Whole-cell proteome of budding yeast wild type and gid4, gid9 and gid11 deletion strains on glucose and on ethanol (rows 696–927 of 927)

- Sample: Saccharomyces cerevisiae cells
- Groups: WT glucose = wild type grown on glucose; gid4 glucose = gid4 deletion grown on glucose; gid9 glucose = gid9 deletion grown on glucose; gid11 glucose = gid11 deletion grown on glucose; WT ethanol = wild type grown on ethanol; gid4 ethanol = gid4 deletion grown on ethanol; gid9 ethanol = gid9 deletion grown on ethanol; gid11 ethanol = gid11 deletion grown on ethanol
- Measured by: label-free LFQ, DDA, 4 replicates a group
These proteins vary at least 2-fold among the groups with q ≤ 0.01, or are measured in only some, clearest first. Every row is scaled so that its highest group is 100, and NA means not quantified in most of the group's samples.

gene name,description,WT glucose,gid4 glucose,gid9 glucose,gid11 glucose,WT ethanol,gid4 ethanol,gid9 ethanol,gid11 ethanol
GRX2,Glutaredoxin-2,55,48,47,55,93,89,96,100
SCM4,Protein SCM4,47,47,37,45,92,92,98,100
MPP10,U3 small nucleolar RNA-associated protein MPP10,95,97,100,91,48,46,53,44
YDL144C,Uncharacterized protein YDL144C,37,46,43,48,92,90,83,100
JIP5,WD repeat-containing protein JIP5,88,95,89,100,47,45,38,39
YLR257W,Uncharacterized protein YLR257W,100,85,79,94,48,42,62,45
PUF3,mRNA-binding protein PUF3,49,47,48,41,100,98,98,73
FBP1,"Fructose-1,6-bisphosphatase",NA,NA,NA,NA,61,100,93,52
PIS1,CDP-diacylglycerol--inositol 3-phosphatidyltransferase,100,83,86,86,44,47,56,42
MRH1,Protein MRH1,100,94,83,72,51,54,43,48
TOP1,DNA topoisomerase 1,100,90,79,66,42,34,56,39
MTF2,Mitochondrial translation factor 2,NA,38,NA,NA,78,93,86,100
RPP2A,Large ribosomal subunit protein P2A,59,69,100,92,40,47,42,38
YOR020W-A,Uncharacterized protein YOR020W-A,37,41,47,44,97,100,93,76
RSN1,Uncharacterized protein RSN1,100,97,77,70,28,NA,NA,NA
DID4,DOA4-independent degradation protein 4,52,39,60,48,93,75,90,100
RPL24A,Large ribosomal subunit protein eL24A,84,96,100,93,44,49,46,47
MRPL25,Large ribosomal subunit protein mL59,49,44,47,39,100,98,90,72
CTR1,Copper transport protein CTR1,51,40,28,37,100,94,82,64
APA2,"Diadenosine 5',5'''-P1,P4-tetraphosphate phosphorylase 2",36,35,40,32,68,72,79,100
DAP2,Dipeptidyl aminopeptidase B,50,54,49,58,88,81,87,100
TIM13,Mitochondrial import inner membrane translocase subunit TIM13,48,46,51,52,100,99,90,90
MRPL4,Large ribosomal subunit protein uL29m,45,50,44,52,96,100,99,85
PPA2,"Inorganic pyrophosphatase, mitochondrial",33,35,34,39,74,68,68,100
YBL028C,UPF0642 protein YBL028C,78,88,99,100,NA,NA,NA,27
ECM32,Putative ATP-dependent RNA helicase ECM32,88,100,90,94,50,44,57,42
RFT1,Man(5)GlcNAc(2)-PP-dolichol translocation protein RFT1,51,55,47,55,97,92,100,93
SUC2,Invertase 2,50,53,60,58,92,100,91,98
RPS21A,Small ribosomal subunit protein eS21A,91,100,99,94,47,46,49,42
SHY1,Cytochrome oxidase assembly protein SHY1,37,NA,NA,34,84,100,83,90
CHA1,Catabolic L-serine/threonine dehydratase,86,69,69,100,41,26,40,73
DEF1,RNA polymerase II degradation factor 1,100,81,89,91,54,52,54,47
NGR1,Negative growth regulatory protein NGR1,51,50,55,58,88,94,98,100
DSE4,"Glucan endo-1,3-beta-D-glucosidase 1",100,74,67,70,48,58,56,38
RPL26B,Large ribosomal subunit protein uL24B,77,88,100,100,49,51,43,42
PPM1,Leucine carboxyl methyltransferase 1,47,51,56,57,100,87,88,98
SAS10,Something about silencing protein 10,74,82,100,86,41,42,38,45
MDR1,GTPase-activating protein GYP2,64,50,53,64,91,90,100,92
UBC13,Ubiquitin-conjugating enzyme E2 13,87,100,84,70,50,49,50,46
TNA1,High-affinity nicotinic acid transporter,51,32,43,47,68,81,78,100
RPL15A,Large ribosomal subunit protein eL15A,86,100,86,82,56,56,49,46
GAR1,H/ACA ribonucleoprotein complex subunit GAR1,88,97,94,100,40,52,45,54
RSM26,Small ribosomal subunit protein mS42,48,60,59,53,100,85,91,92
ATG9,Autophagy-related protein 9,NA,NA,32,26,50,59,78,100
CAT2,"Carnitine O-acetyltransferase, mitochondrial",NA,NA,NA,NA,57,100,78,58
AIM10,"Probable proline--tRNA ligase, mitochondrial",51,49,37,43,97,85,88,100
RPL17B,Large ribosomal subunit protein uL22B,90,100,80,80,53,59,43,46
FRE1,Ferric/cupric reductase transmembrane component 1,100,98,79,72,40,57,44,36
GUP1,Membrane-bound O-acyltransferase GUP1,51,48,48,52,99,98,91,100
RTK1,Probable serine/threonine-protein kinase RTK1,27,36,46,57,67,75,100,80
CHS3,Chitin synthase 3,100,99,84,87,43,43,40,NA
SNC2,Synaptobrevin homolog 2,48,53,44,48,90,83,81,100
YGK1,5'-deoxynucleotidase YGK1,39,41,41,33,28,28,30,100
MYO1,Myosin-1,77,62,85,100,37,48,34,37
RUP1,UBA domain-containing protein RUP1,41,50,40,49,77,100,83,94
ACL4,Assembly chaperone of RPL4,83,100,92,86,43,58,42,45
PWP2,Periodic tryptophan protein 2,100,92,87,93,47,56,43,47
TSR2,Pre-rRNA-processing protein TSR2,63,87,85,100,47,34,40,35
SHO1,High osmolarity signaling protein SHO1,75,93,100,92,32,NA,NA,NA
AEP2,"ATPase expression protein 2, mitochondrial",36,NA,NA,NA,100,90,98,97
NOP15,Ribosome biogenesis protein 15,100,83,94,87,47,38,40,41
PGA2,Processing of GAS1 and ALP protein 2,92,100,90,93,62,58,69,47
MRPS18,Small ribosomal subunit protein uS11m,48,47,46,52,99,99,100,89
DFR1,Dihydrofolate reductase,100,97,81,71,50,55,50,51
CAF20,Cap-associated protein CAF20,98,100,96,82,57,46,54,45
DUS3,tRNA-dihydrouridine(47) synthase [NAD(P)(+)],100,97,94,91,62,65,72,50
MKC7,Aspartic proteinase MKC7,90,100,85,91,NA,NA,34,NA
RPM2,"Ribonuclease P protein component, mitochondrial",34,88,72,60,85,81,100,77
RPL24B,Large ribosomal subunit protein eL24B,83,100,91,79,45,56,47,54
RPN14,26S proteasome regulatory subunit RPN14,55,52,52,49,94,97,100,87
YIR035C,Uncharacterized oxidoreductase YIR035C,100,96,79,91,63,49,60,56
RPL32,Large ribosomal subunit protein eL32,88,95,100,98,52,58,50,53
RIM11,Serine/threonine-protein kinase RIM11/MSD1,46,49,47,52,88,97,95,100
DIG1,Down-regulator of invasive growth 1,99,97,97,100,49,45,53,55
MRPS5,Small ribosomal subunit protein uS5m,42,34,41,37,87,100,75,95
RSM18,Small ribosomal subunit protein bS18m,NA,NA,46,NA,100,95,92,95
YDR061W,Uncharacterized ABC transporter ATP-binding protein YDR061W,43,52,59,56,100,85,80,96
UTP13,U3 small nucleolar RNA-associated protein 13,100,89,89,93,58,61,55,46
MRPL39,Large ribosomal subunit protein bL33m,NA,NA,30,57,100,93,78,NA
HER1,HMG2-induced ER-remodeling protein 1,40,33,47,45,75,72,100,64
RAD6,Ubiquitin-conjugating enzyme E2 2,81,100,93,70,NA,41,40,NA
TAH11,Cell division cycle protein CDT1,97,95,100,92,54,46,46,52
RPC19,DNA-directed RNA polymerases I and III subunit RPAC2,84,86,100,81,47,49,56,40
SGD1,Suppressor of glycerol defect protein 1,79,98,100,92,53,41,52,39
TRM2,tRNA (uracil(54)-C(5))-methyltransferase,82,86,100,80,57,53,47,71
AIM36,"Altered inheritance of mitochondria protein 36, mitochondrial",43,NA,46,42,100,73,73,83
FYV10,GID complex subunit 9,33,49,NA,NA,78,74,NA,100
YHR097C,Uncharacterized protein YHR097C,41,45,47,46,86,85,86,100
VID28,GID complex subunit 5,46,NA,NA,NA,75,82,74,100
CUZ1,CDC48-associated ubiquitin-like/zinc finger protein 1,100,49,81,92,47,35,37,35
COQ8,"Atypical kinase COQ8, mitochondrial",55,45,55,53,76,78,73,100
IMO32,Probable alcohol acetyltransferase,54,52,35,50,81,83,84,100
TIM21,Mitochondrial import inner membrane translocase subunit TIM21,43,51,53,63,91,96,95,100
AAH1,Adenine deaminase,100,91,100,63,NA,NA,NA,NA
RRD2,Serine/threonine-protein phosphatase 2A activator 2,39,41,40,NA,69,63,78,100
TRX3,"Thioredoxin-3, mitochondrial",38,33,42,41,72,66,70,100
RRP17,Ribosomal RNA-processing protein 17,96,100,95,87,57,51,59,47
MXR1,Peptide methionine sulfoxide reductase,100,95,88,81,48,58,51,53
RSA4,Ribosome assembly protein 4,98,99,92,100,49,57,56,51
POL2,DNA polymerase epsilon catalytic subunit A,100,89,90,88,55,62,67,45
STR2,Cystathionine gamma-synthase,54,34,NA,41,86,96,90,100
YHR202W,Uncharacterized protein YHR202W,46,NA,42,64,100,94,77,93
DYN2,"Dynein light chain 1, cytoplasmic",49,50,58,46,100,88,84,85
GNP1,High-affinity glutamine permease,100,99,95,95,46,54,51,44
COX1,Cytochrome c oxidase subunit 1,46,52,52,50,86,91,87,100
NOP16,Nucleolar protein 16,80,100,95,79,55,49,58,44
ABF1,ARS-binding factor 1,100,70,96,94,47,52,64,53
TSC10,3-ketodihydrosphingosine reductase TSC10,86,100,100,98,46,54,53,NA
RPS10A,Small ribosomal subunit protein eS10A,100,73,84,76,46,46,52,42
RPL36A,Large ribosomal subunit protein eL36A,100,90,86,72,47,46,49,45
RPL4A,Large ribosomal subunit protein uL4A,58,92,100,80,41,31,35,48
GGC1,Mitochondrial GTP/GDP carrier protein 1,55,48,57,54,100,97,88,89
ZRT1,Zinc-regulated transporter 1,48,31,30,81,52,50,51,100
BMH2,Protein BMH2,47,52,56,46,84,100,86,95
DGA1,Diacylglycerol O-acyltransferase 1,58,48,56,63,95,98,100,90
MCM7,DNA replication licensing factor MCM7,42,28,35,36,41,37,100,34
ATG21,Autophagy-related protein 21,45,NA,51,54,83,88,91,100
MCT1,"Malonyl CoA-acyl carrier protein transacylase, mitochondrial",43,70,66,57,92,97,100,98
HXT1,Low-affinity glucose transporter HXT1,85,100,77,53,NA,NA,NA,NA
MST1,"Threonine--tRNA ligase, mitochondrial",NA,NA,NA,45,96,92,100,74
RPL36B,Large ribosomal subunit protein eL36B,100,90,91,82,61,50,54,49
YNR040W,Uncharacterized protein YNR040W,56,68,42,51,89,100,82,95
PKH1,Serine/threonine-protein kinase PKH1,69,39,47,45,75,100,97,83
RRP14,Ribosomal RNA-processing protein 14,87,78,100,85,40,55,41,40
MRPL17,Large ribosomal subunit protein mL46,57,51,48,57,88,100,80,89
RPS26A,Small ribosomal subunit protein eS26A,85,73,98,100,39,52,44,42
MNP1,Large ribosomal subunit protein bL12m,48,41,49,62,87,100,76,86
SDH7,"Succinate dehydrogenase assembly factor 3, mitochondrial",NA,NA,33,NA,81,100,89,92
TRM44,tRNA (uracil-O(2)-)-methyltransferase,100,89,88,85,52,49,57,64
RIM2,Mitochondrial pyrimidine nucleotide transporter RIM2,48,58,49,56,100,96,89,86
BNI5,Bud neck protein 5,91,89,100,85,40,43,46,41
HEF3,Elongation factor 3B,85,100,76,72,40,38,45,76
NOP53,Ribosome biogenesis protein NOP53,100,92,85,83,NA,50,38,NA
RSC2,Chromatin structure-remodeling complex subunit RSC2,97,66,80,100,37,47,50,NA
RPA43,DNA-directed RNA polymerase I subunit RPA43,80,78,94,100,NA,NA,NA,47
SOF1,Protein SOF1,100,99,87,88,46,46,48,66
OPI1,Transcriptional repressor OPI1,84,89,100,90,70,58,NA,47
CHD1,Chromo domain-containing protein 1,86,79,83,100,61,62,39,NA
RPL42B/RPL42A,Large ribosomal subunit protein eL42B,79,89,100,85,41,44,40,47
RPS14B,Small ribosomal subunit protein uS11B,89,94,100,97,33,61,69,NA
FTH1,Iron transporter FTH1,40,41,43,43,67,79,74,100
RRS1,Regulator of ribosome biosynthesis,68,96,100,92,49,44,43,68
GIM3,Prefoldin subunit 4,83,99,100,94,61,82,48,58
UBP10,Ubiquitin carboxyl-terminal hydrolase 10,87,85,93,100,49,52,55,52
RPS31,Ubiquitin-ribosomal protein eS31 fusion protein,90,100,97,83,57,59,50,52
GWT1,GPI-anchored wall transfer protein 1,61,NA,47,67,100,89,86,85
GPC1,Glycerophosphocholine acyltransferase 1,56,45,40,59,80,88,77,100
RSC6,Chromatin structure-remodeling complex protein RSC6,100,83,94,93,69,57,64,41
PAC10,Prefoldin subunit 3,98,92,76,100,70,59,48,70
BUR6,Negative cofactor 2 complex subunit alpha,NA,49,52,58,93,92,84,100
MAD2,Mitotic spindle checkpoint component MAD2,97,100,79,64,56,49,50,50
DBP8,ATP-dependent RNA helicase DBP8,100,99,98,89,47,53,66,70
MSO1,Protein MSO1,44,57,49,54,59,100,93,78
CDC8,Thymidylate kinase,98,100,49,62,42,48,52,51
BOL2,BolA-like protein 2,100,88,84,81,NA,39,NA,NA
GTS1,Protein GTS1,47,48,57,45,73,73,100,87
TMA16,Translation machinery-associated protein 16,99,84,100,93,43,51,46,64
CDC25,Cell division control protein 25,46,46,51,49,77,82,100,82
NRK1,Nicotinamide riboside kinase,84,90,96,100,NA,46,57,50
YHR033W,Uncharacterized protein YHR033W,51,52,49,63,85,72,100,80
MDM10,Mitochondrial distribution and morphology protein 10,43,NA,NA,NA,91,89,88,100
NCE102,Non-classical export protein 2,62,49,47,43,69,98,72,100
RPL33B,Large ribosomal subunit protein eL33B,70,94,95,100,46,37,47,48
ALT2,Inactive alanine aminotransferase,100,40,46,68,68,59,70,65
TIM8,Mitochondrial import inner membrane translocase subunit TIM8,49,53,58,76,89,100,82,96
LDB7,Chromatin structure-remodeling complex protein RSC14,86,87,95,100,52,55,56,45
YER010C,4-hydroxy-4-methyl-2-oxoglutarate aldolase,58,52,55,38,98,93,91,100
GND2,"6-phosphogluconate dehydrogenase, decarboxylating 2",NA,NA,NA,NA,49,45,57,100
NAS2,Probable 26S proteasome regulatory subunit p27,55,55,41,39,83,82,82,100
IOC2,ISWI one complex protein 2,100,58,80,88,37,37,44,42
SAN1,Protein SAN1,62,72,76,100,42,NA,NA,NA
HHF1,Histone H4,87,75,100,81,48,51,68,50
SET2,"Histone-lysine N-methyltransferase, H3 lysine-36 specific",100,100,93,90,48,49,81,NA
DBP7,ATP-dependent RNA helicase DBP7,88,89,100,79,52,42,60,44
LEU4,2-isopropylmalate synthase,47,59,70,55,100,93,93,97
RPL33A,Large ribosomal subunit protein eL33A,71,100,91,90,44,51,42,43
RBL2,Tubulin-specific chaperone A,78,79,87,100,44,50,36,53
NTA1,Protein N-terminal amidase,50,71,48,60,88,94,89,100
RTS3,Protein phosphatase type 2A regulatory subunit RTS3,NA,NA,NA,NA,37,NA,NA,100
SNQ2,Protein SNQ2,98,100,91,59,34,45,NA,NA
RRD1,Serine/threonine-protein phosphatase 2A activator 1,58,74,60,50,95,100,72,97
IMP3,U3 small nucleolar ribonucleoprotein protein IMP3,93,91,100,95,62,49,64,52
SWS2,Small ribosomal subunit protein uS13m,44,NA,NA,NA,98,100,98,89
YIH1,Protein IMPACT homolog,100,78,84,70,71,46,43,38
YRB30,Ran-specific GTPase-activating protein 30,50,53,50,55,78,69,74,100
TIF11,Eukaryotic translation initiation factor 1A,98,88,100,87,60,63,52,49
GPB2,Guanine nucleotide-binding protein subunit beta 2,80,87,69,100,56,50,48,48
MPO1,2-hydroxy-palmitic acid dioxygenase MPO1,NA,NA,40,48,63,67,90,100
RRI2,COP9 signalosome complex subunit 10,91,91,100,93,48,72,73,51
HMO1,High mobility group protein 1,89,93,94,100,67,85,96,46
SSO1,Protein SSO1,100,91,89,71,56,53,43,51
KIN4,Serine/threonine-protein kinase KIN4,81,87,100,78,40,NA,42,NA
MSS4,Phosphatidylinositol 4-phosphate 5-kinase MSS4,100,89,89,92,46,61,70,94
FMC1,"ATP synthase assembly factor FMC1, mitochondrial",59,53,55,41,100,72,87,91
CYB2,L-lactate dehydrogenase (cytochrome),NA,NA,NA,NA,98,83,81,100
PRK1,Actin-regulating kinase PRK1,48,62,53,63,91,80,89,100
SAP185,SIT4-associating protein SAP185,100,84,83,88,46,59,52,62
DSS4,Protein DSS4,81,87,89,100,NA,46,78,NA
MTF1,Mitochondrial transcription factor 1,73,59,68,49,82,100,86,95
SST2,Protein SST2,100,80,87,81,NA,NA,NA,NA
ALB1,Ribosome biogenesis protein ALB1,96,94,100,90,NA,49,NA,NA
YJR154W,Uncharacterized protein YJR154W,NA,NA,NA,NA,94,83,94,100
ATX1,Copper chaperone ATX1,48,54,47,47,60,83,65,100
YMR160W,Uncharacterized protein YMR160W,50,48,48,51,100,68,83,89
GSC2,"1,3-beta-glucan synthase component GSC2",NA,NA,NA,NA,90,89,83,100
JEN1,Carboxylic acid transporter protein homolog,NA,NA,NA,NA,100,90,74,55
HSL1,Probable serine/threonine-protein kinase HSL1,50,56,56,53,58,69,71,100
URA10,Orotate phosphoribosyltransferase 2,NA,NA,NA,NA,59,55,69,100
SPS19,"Peroxisomal 2,4-dienoyl-CoA reductase SPS19 [(3E)-enoyl-CoA-producing]",NA,NA,NA,NA,98,82,98,100
GAP1,General amino-acid permease GAP1,NA,NA,NA,NA,57,71,80,100
YOR289W,Uncharacterized protein YOR289W,NA,NA,NA,NA,91,98,100,99
DSC3,DSC E3 ubiquitin ligase complex subunit 3,NA,NA,NA,NA,100,87,73,69
YLR177W,Uncharacterized protein YLR177W,NA,NA,NA,NA,60,78,86,100
POT1,"3-ketoacyl-CoA thiolase, peroxisomal",NA,NA,NA,NA,70,75,76,100
PKP1,"[Pyruvate dehydrogenase (acetyl-transferring)] kinase 1, mitochondrial",NA,58,100,NA,76,74,76,81
YKL107W,Uncharacterized oxidoreductase YKL107W,NA,NA,NA,NA,69,63,70,100
MRX3,MIOREX complex component 3,NA,100,NA,NA,61,57,57,78
ICL2,Mitochondrial 2-methylisocitrate lyase ICL2,NA,NA,NA,NA,96,90,78,100
GPG1,Heterotrimeric G protein gamma subunit GPG1,NA,NA,NA,NA,64,76,78,100
BPH1,Beige protein homolog 1,NA,NA,NA,NA,100,99,84,93
SNZ2/SNZ3,Probable pyridoxal 5'-phosphate synthase subunit SNZ2,NA,NA,NA,NA,98,94,93,100
FAA2,Long-chain-fatty-acid--CoA ligase 2,NA,NA,NA,NA,93,98,100,88
ADY2,Accumulation of dyads protein 2,NA,NA,NA,NA,93,100,78,79
AIM14,Probable metalloreductase AIM14,NA,NA,NA,100,80,68,68,87
LPX1,Peroxisomal membrane protein LPX1,NA,NA,NA,NA,100,100,90,93
ATP6,ATP synthase subunit a,NA,NA,NA,NA,98,99,79,100
OPY1,Pleckstrin homology domain protein OPY1,NA,94,NA,NA,100,85,85,93
SPE1,Ornithine decarboxylase,100,99,95,86,NA,NA,NA,NA
PXP1,2-hydroxyacyl-CoA lyase,NA,NA,NA,NA,95,91,90,100
BIO4,Dethiobiotin synthetase,NA,NA,NA,NA,100,90,96,100
CRC1,Mitochondrial carnitine carrier,NA,NA,NA,NA,92,92,92,100
SFC1,Succinate/fumarate mitochondrial transporter,NA,NA,NA,NA,99,95,100,99